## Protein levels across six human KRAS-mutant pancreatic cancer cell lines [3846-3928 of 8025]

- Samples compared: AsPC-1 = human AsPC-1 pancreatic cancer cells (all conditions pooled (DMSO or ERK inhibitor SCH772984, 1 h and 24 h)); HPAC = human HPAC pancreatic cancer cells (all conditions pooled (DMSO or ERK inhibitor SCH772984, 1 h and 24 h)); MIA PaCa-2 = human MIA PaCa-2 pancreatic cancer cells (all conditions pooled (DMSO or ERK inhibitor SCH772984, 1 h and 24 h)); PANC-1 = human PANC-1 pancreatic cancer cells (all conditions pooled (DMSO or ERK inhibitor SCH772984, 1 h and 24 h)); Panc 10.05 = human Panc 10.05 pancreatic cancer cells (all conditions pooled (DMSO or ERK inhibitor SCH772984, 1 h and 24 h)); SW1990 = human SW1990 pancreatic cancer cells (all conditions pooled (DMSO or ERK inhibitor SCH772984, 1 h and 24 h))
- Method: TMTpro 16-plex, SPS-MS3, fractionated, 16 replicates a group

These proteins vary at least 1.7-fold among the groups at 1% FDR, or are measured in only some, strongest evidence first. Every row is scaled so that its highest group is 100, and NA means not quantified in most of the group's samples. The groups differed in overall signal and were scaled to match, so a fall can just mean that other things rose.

- MAP3K6 Mitogen-activated protein kinase kinase kinase 6 | AsPC-1 = 74, HPAC = 100, MIA PaCa-2 = 23, PANC-1 = 34, Panc 10.05 = NA, SW1990 = 16
- SLC39A14 Metal cation symporter ZIP14 | AsPC-1 = 97, HPAC = 18, MIA PaCa-2 = 81, PANC-1 = 39, Panc 10.05 = 16, SW1990 = 100
- BMP2K BMP-2-inducible protein kinase | AsPC-1 = 90, HPAC = 100, MIA PaCa-2 = 82, PANC-1 = 16, Panc 10.05 = 19, SW1990 = 72
- ADI1 Acireductone dioxygenase | AsPC-1 = 32, HPAC = 17, MIA PaCa-2 = 100, PANC-1 = 16, Panc 10.05 = 26, SW1990 = 51
- MAPK12 Mitogen-activated protein kinase 12 | AsPC-1 = NA, HPAC = 100, MIA PaCa-2 = 49, PANC-1 = 16, Panc 10.05 = NA, SW1990 = NA
- RALB Ras-related protein Ral-B | AsPC-1 = 100, HPAC = 25, MIA PaCa-2 = 19, PANC-1 = 16, Panc 10.05 = 92, SW1990 = 56
- SPRYD4 SPRY domain-containing protein 4 | AsPC-1 = 100, HPAC = 37, MIA PaCa-2 = 25, PANC-1 = 40, Panc 10.05 = 85, SW1990 = 16
- IL32 Interleukin-32 | AsPC-1 = 100, HPAC = NA, MIA PaCa-2 = NA, PANC-1 = 16, Panc 10.05 = 35, SW1990 = NA
- TMEM41B Transmembrane protein 41B | AsPC-1 = 16, HPAC = 19, MIA PaCa-2 = 62, PANC-1 = 100, Panc 10.05 = 37, SW1990 = 19
- DHRS7 Dehydrogenase/reductase SDR family member 7 | AsPC-1 = 16, HPAC = 30, MIA PaCa-2 = 51, PANC-1 = 41, Panc 10.05 = 100, SW1990 = 26
- RALGAPA1 Ral GTPase-activating protein subunit alpha-1 | AsPC-1 = 100, HPAC = 43, MIA PaCa-2 = 38, PANC-1 = 27, Panc 10.05 = 16, SW1990 = 76
- RFC1 Replication factor C subunit 1 | AsPC-1 = 16, HPAC = 84, MIA PaCa-2 = 100, PANC-1 = 68, Panc 10.05 = 95, SW1990 = 66
- EML2 Echinoderm microtubule-associated protein-like 2 | AsPC-1 = 29, HPAC = 89, MIA PaCa-2 = 20, PANC-1 = 16, Panc 10.05 = 57, SW1990 = 100
- ACAA1 3-ketoacyl-CoA thiolase, peroxisomal | AsPC-1 = 88, HPAC = 100, MIA PaCa-2 = 16, PANC-1 = 35, Panc 10.05 = 24, SW1990 = 24
- CDC42 Cell division control protein 42 homolog | AsPC-1 = 100, HPAC = 29, MIA PaCa-2 = 16, PANC-1 = 33, Panc 10.05 = 61, SW1990 = 29
- RXRB Retinoic acid receptor RXR-beta | AsPC-1 = 35, HPAC = 100, MIA PaCa-2 = 37, PANC-1 = 16, Panc 10.05 = 51, SW1990 = 61
- PTGR2 Prostaglandin reductase 2 | AsPC-1 = 52, HPAC = 100, MIA PaCa-2 = 41, PANC-1 = 52, Panc 10.05 = 77, SW1990 = 16
- LRRC8E Volume-regulated anion channel subunit LRRC8E | AsPC-1 = NA, HPAC = 30, MIA PaCa-2 = 100, PANC-1 = 16, Panc 10.05 = NA, SW1990 = 30
- KRIT1 Krev interaction trapped protein 1 | AsPC-1 = 53, HPAC = 40, MIA PaCa-2 = 16, PANC-1 = 100, Panc 10.05 = NA, SW1990 = 44
- IMPA2 Inositol monophosphatase 2 | AsPC-1 = 100, HPAC = 48, MIA PaCa-2 = 75, PANC-1 = 32, Panc 10.05 = 37, SW1990 = 16
- VAMP4 Vesicle-associated membrane protein 4 | AsPC-1 = 15, HPAC = NA, MIA PaCa-2 = NA, PANC-1 = NA, Panc 10.05 = NA, SW1990 = 100
- LYRM1 LYR motif-containing protein 1 | AsPC-1 = 100, HPAC = 48, MIA PaCa-2 = NA, PANC-1 = 16, Panc 10.05 = 32, SW1990 = 23
- STT3B Dolichyl-diphosphooligosaccharide--protein glycosyltransferase subunit STT3B | AsPC-1 = 53, HPAC = 100, MIA PaCa-2 = 16, PANC-1 = 87, Panc 10.05 = 71, SW1990 = 18
- FBXO38 F-box only protein 38 | AsPC-1 = 49, HPAC = 49, MIA PaCa-2 = 22, PANC-1 = 16, Panc 10.05 = 100, SW1990 = 24
- TXNDC12 Thioredoxin domain-containing protein 12 | AsPC-1 = 38, HPAC = 27, MIA PaCa-2 = 16, PANC-1 = 31, Panc 10.05 = 100, SW1990 = 48
- CHAF1B Chromatin assembly factor 1 subunit B | AsPC-1 = 32, HPAC = 32, MIA PaCa-2 = 100, PANC-1 = 34, Panc 10.05 = 73, SW1990 = 16
- LIMD1 LIM domain-containing protein 1 | AsPC-1 = 23, HPAC = 82, MIA PaCa-2 = 38, PANC-1 = 100, Panc 10.05 = 32, SW1990 = 16
- MTMR12 Myotubularin-related protein 12 | AsPC-1 = 16, HPAC = 100, MIA PaCa-2 = 54, PANC-1 = 59, Panc 10.05 = 22, SW1990 = 33
- ASXL2 Putative Polycomb group protein ASXL2 | AsPC-1 = 34, HPAC = 16, MIA PaCa-2 = 100, PANC-1 = 36, Panc 10.05 = 24, SW1990 = 21
- UQCC3 Ubiquinol-cytochrome-c reductase complex assembly factor 3 | AsPC-1 = 91, HPAC = 100, MIA PaCa-2 = NA, PANC-1 = 44, Panc 10.05 = 84, SW1990 = 16
- TTI2 TELO2-interacting protein 2 | AsPC-1 = 31, HPAC = 16, MIA PaCa-2 = 45, PANC-1 = 27, Panc 10.05 = 41, SW1990 = 100
- MGA MAX gene-associated protein | AsPC-1 = 55, HPAC = NA, MIA PaCa-2 = 90, PANC-1 = 100, Panc 10.05 = 16, SW1990 = 100
- ACTN4 Alpha-actinin-4 | AsPC-1 = 40, HPAC = 49, MIA PaCa-2 = 16, PANC-1 = 70, Panc 10.05 = 73, SW1990 = 100
- CCDC50 Coiled-coil domain-containing protein 50 | AsPC-1 = 100, HPAC = 16, MIA PaCa-2 = 69, PANC-1 = 47, Panc 10.05 = 24, SW1990 = 23
- ACAT2 Acetyl-CoA acetyltransferase, cytosolic | AsPC-1 = 16, HPAC = 100, MIA PaCa-2 = 50, PANC-1 = 50, Panc 10.05 = 94, SW1990 = 21
- AKR1A1 Aldo-keto reductase family 1 member A1 | AsPC-1 = 53, HPAC = 100, MIA PaCa-2 = 25, PANC-1 = 43, Panc 10.05 = 16, SW1990 = 98
- TRAFD1 TRAF-type zinc finger domain-containing protein 1 | AsPC-1 = 25, HPAC = 16, MIA PaCa-2 = 81, PANC-1 = 100, Panc 10.05 = 34, SW1990 = 27
- MTHFS 5-formyltetrahydrofolate cyclo-ligase | AsPC-1 = 62, HPAC = 55, MIA PaCa-2 = 16, PANC-1 = 100, Panc 10.05 = 74, SW1990 = 71
- DOT1L Histone-lysine N-methyltransferase, H3 lysine-79 specific | AsPC-1 = 34, HPAC = 59, MIA PaCa-2 = 100, PANC-1 = 75, Panc 10.05 = 16, SW1990 = 17
- RAB3D Ras-related protein Rab-3D | AsPC-1 = 23, HPAC = 16, MIA PaCa-2 = 41, PANC-1 = 100, Panc 10.05 = 17, SW1990 = 88
- SNX14 Sorting nexin-14 | AsPC-1 = 19, HPAC = NA, MIA PaCa-2 = 52, PANC-1 = 100, Panc 10.05 = 24, SW1990 = 16
- EP300 Histone acetyltransferase p300 | AsPC-1 = 67, HPAC = 87, MIA PaCa-2 = 90, PANC-1 = 100, Panc 10.05 = 16, SW1990 = 80
- GDAP2 Ganglioside-induced differentiation-associated protein 2 | AsPC-1 = 16, HPAC = 100, MIA PaCa-2 = 40, PANC-1 = 35, Panc 10.05 = NA, SW1990 = 50
- RBM5 RNA-binding protein 5 | AsPC-1 = 37, HPAC = 100, MIA PaCa-2 = 26, PANC-1 = 26, Panc 10.05 = 16, SW1990 = 42
- CBLL1 E3 ubiquitin-protein ligase Hakai | AsPC-1 = 16, HPAC = 25, MIA PaCa-2 = 27, PANC-1 = 100, Panc 10.05 = 28, SW1990 = 34
- PHRF1 PHD and RING finger domain-containing protein 1 | AsPC-1 = 28, HPAC = 36, MIA PaCa-2 = 40, PANC-1 = 100, Panc 10.05 = 28, SW1990 = 17
- FAM83H Protein FAM83H | AsPC-1 = 36, HPAC = 74, MIA PaCa-2 = 17, PANC-1 = 28, Panc 10.05 = 100, SW1990 = 29
- ALKBH2 DNA oxidative demethylase ALKBH2 | AsPC-1 = NA, HPAC = 30, MIA PaCa-2 = 17, PANC-1 = 100, Panc 10.05 = 32, SW1990 = NA
- FLNB Filamin-B | AsPC-1 = 47, HPAC = 100, MIA PaCa-2 = 17, PANC-1 = 21, Panc 10.05 = 27, SW1990 = 62
- COX7A2L Cytochrome c oxidase subunit 7A2-like, mitochondrial | AsPC-1 = 100, HPAC = 39, MIA PaCa-2 = 39, PANC-1 = 17, Panc 10.05 = 85, SW1990 = 46
- SEPTIN8 Septin-8 | AsPC-1 = 72, HPAC = 17, MIA PaCa-2 = 46, PANC-1 = 47, Panc 10.05 = 39, SW1990 = 100
- GMEB1 Glucocorticoid modulatory element-binding protein 1 | AsPC-1 = 17, HPAC = 65, MIA PaCa-2 = 100, PANC-1 = 35, Panc 10.05 = 58, SW1990 = 42
- FBXO22 F-box only protein 22 | AsPC-1 = 100, HPAC = 52, MIA PaCa-2 = 91, PANC-1 = 60, Panc 10.05 = 92, SW1990 = 17
- QDPR Dihydropteridine reductase | AsPC-1 = 22, HPAC = 34, MIA PaCa-2 = 46, PANC-1 = 17, Panc 10.05 = 76, SW1990 = 100
- ALG10B/ALG10 Dol-P-Glc:Glc(2)Man(9)GlcNAc(2)-PP-Dol alpha-1,2-glucosyltransferase | AsPC-1 = 22, HPAC = 70, MIA PaCa-2 = 41, PANC-1 = 17, Panc 10.05 = 100, SW1990 = NA
- RFX5 DNA-binding protein RFX5 | AsPC-1 = 17, HPAC = 32, MIA PaCa-2 = 100, PANC-1 = 95, Panc 10.05 = 45, SW1990 = 41
- CFB Complement factor B | AsPC-1 = NA, HPAC = NA, MIA PaCa-2 = NA, PANC-1 = NA, Panc 10.05 = 4, SW1990 = 100
- CCM2 Cerebral cavernous malformations 2 protein | AsPC-1 = 60, HPAC = 28, MIA PaCa-2 = 66, PANC-1 = 100, Panc 10.05 = 36, SW1990 = 17
- MPLKIP M-phase-specific PLK1-interacting protein | AsPC-1 = NA, HPAC = 22, MIA PaCa-2 = 18, PANC-1 = 100, Panc 10.05 = NA, SW1990 = 17
- SH3BP4 SH3 domain-binding protein 4 | AsPC-1 = 19, HPAC = 40, MIA PaCa-2 = 74, PANC-1 = 100, Panc 10.05 = 26, SW1990 = 17
- ISG20L2 Interferon-stimulated 20 kDa exonuclease-like 2 | AsPC-1 = 20, HPAC = 21, MIA PaCa-2 = 58, PANC-1 = 100, Panc 10.05 = 70, SW1990 = 17
- RAB33B Ras-related protein Rab-33B | AsPC-1 = 21, HPAC = 20, MIA PaCa-2 = 17, PANC-1 = 29, Panc 10.05 = 100, SW1990 = 69
- PYGO2 Pygopus homolog 2 | AsPC-1 = 17, HPAC = 56, MIA PaCa-2 = 72, PANC-1 = 100, Panc 10.05 = 29, SW1990 = 24
- TAF4 Transcription initiation factor TFIID subunit 4 | AsPC-1 = 17, HPAC = 36, MIA PaCa-2 = 100, PANC-1 = 43, Panc 10.05 = 46, SW1990 = 67
- AGL Glycogen debranching enzyme | AsPC-1 = 54, HPAC = 100, MIA PaCa-2 = 21, PANC-1 = 21, Panc 10.05 = 62, SW1990 = 17
- GALE UDP-glucose 4-epimerase | AsPC-1 = 100, HPAC = 95, MIA PaCa-2 = 17, PANC-1 = 52, Panc 10.05 = 32, SW1990 = 60
- EIF4E2 Eukaryotic translation initiation factor 4E type 2 | AsPC-1 = 100, HPAC = 89, MIA PaCa-2 = 69, PANC-1 = 57, Panc 10.05 = 76, SW1990 = 17
- ENTPD4 Ectonucleoside triphosphate diphosphohydrolase 4 | AsPC-1 = 86, HPAC = 17, MIA PaCa-2 = NA, PANC-1 = NA, Panc 10.05 = 74, SW1990 = 100
- NUDT19 Acyl-coenzyme A diphosphatase NUDT19 | AsPC-1 = 30, HPAC = 25, MIA PaCa-2 = 100, PANC-1 = 36, Panc 10.05 = 42, SW1990 = 17
- PLLP Plasmolipin | AsPC-1 = NA, HPAC = 11, MIA PaCa-2 = NA, PANC-1 = NA, Panc 10.05 = 19, SW1990 = 100
- NUDT4B Diphosphoinositol polyphosphate phosphohydrolase NUDT4B | AsPC-1 = 100, HPAC = 61, MIA PaCa-2 = 17, PANC-1 = 26, Panc 10.05 = 49, SW1990 = 31
- SMYD3 Histone-lysine N-methyltransferase SMYD3 | AsPC-1 = 17, HPAC = 35, MIA PaCa-2 = 100, PANC-1 = 34, Panc 10.05 = 68, SW1990 = 28
- PTPMT1 Phosphatidylglycerophosphatase and protein-tyrosine phosphatase 1 | AsPC-1 = 47, HPAC = 58, MIA PaCa-2 = 36, PANC-1 = 55, Panc 10.05 = 100, SW1990 = 17
- ENG Endoglin | AsPC-1 = 17, HPAC = 21, MIA PaCa-2 = 100, PANC-1 = 57, Panc 10.05 = NA, SW1990 = 39
- MTF1 Metal regulatory transcription factor 1 | AsPC-1 = 42, HPAC = NA, MIA PaCa-2 = 17, PANC-1 = 100, Panc 10.05 = NA, SW1990 = NA
- IMPDH1 Inosine-5'-monophosphate dehydrogenase 1 | AsPC-1 = 25, HPAC = 52, MIA PaCa-2 = 49, PANC-1 = 100, Panc 10.05 = 17, SW1990 = 99
- EFCAB14 EF-hand calcium-binding domain-containing protein 14 | AsPC-1 = NA, HPAC = 83, MIA PaCa-2 = 17, PANC-1 = 17, Panc 10.05 = 100, SW1990 = 37
- SCLY Selenocysteine lyase | AsPC-1 = 65, HPAC = 41, MIA PaCa-2 = 100, PANC-1 = 23, Panc 10.05 = 51, SW1990 = 17
- H1-0 Histone H1.0 | AsPC-1 = 98, HPAC = 100, MIA PaCa-2 = 37, PANC-1 = 25, Panc 10.05 = 57, SW1990 = 17
- PACC1 Proton-activated chloride channel | AsPC-1 = NA, HPAC = NA, MIA PaCa-2 = 100, PANC-1 = 49, Panc 10.05 = 17, SW1990 = NA
- IFT56 Intraflagellar transport protein 56 | AsPC-1 = NA, HPAC = 37, MIA PaCa-2 = 100, PANC-1 = 32, Panc 10.05 = 39, SW1990 = 17
- ARHGDIB Rho GDP-dissociation inhibitor 2 | AsPC-1 = NA, HPAC = 100, MIA PaCa-2 = NA, PANC-1 = NA, Panc 10.05 = 17, SW1990 = 57
- LASP1 LIM and SH3 domain protein 1 | AsPC-1 = 44, HPAC = 33, MIA PaCa-2 = 23, PANC-1 = 17, Panc 10.05 = 100, SW1990 = 66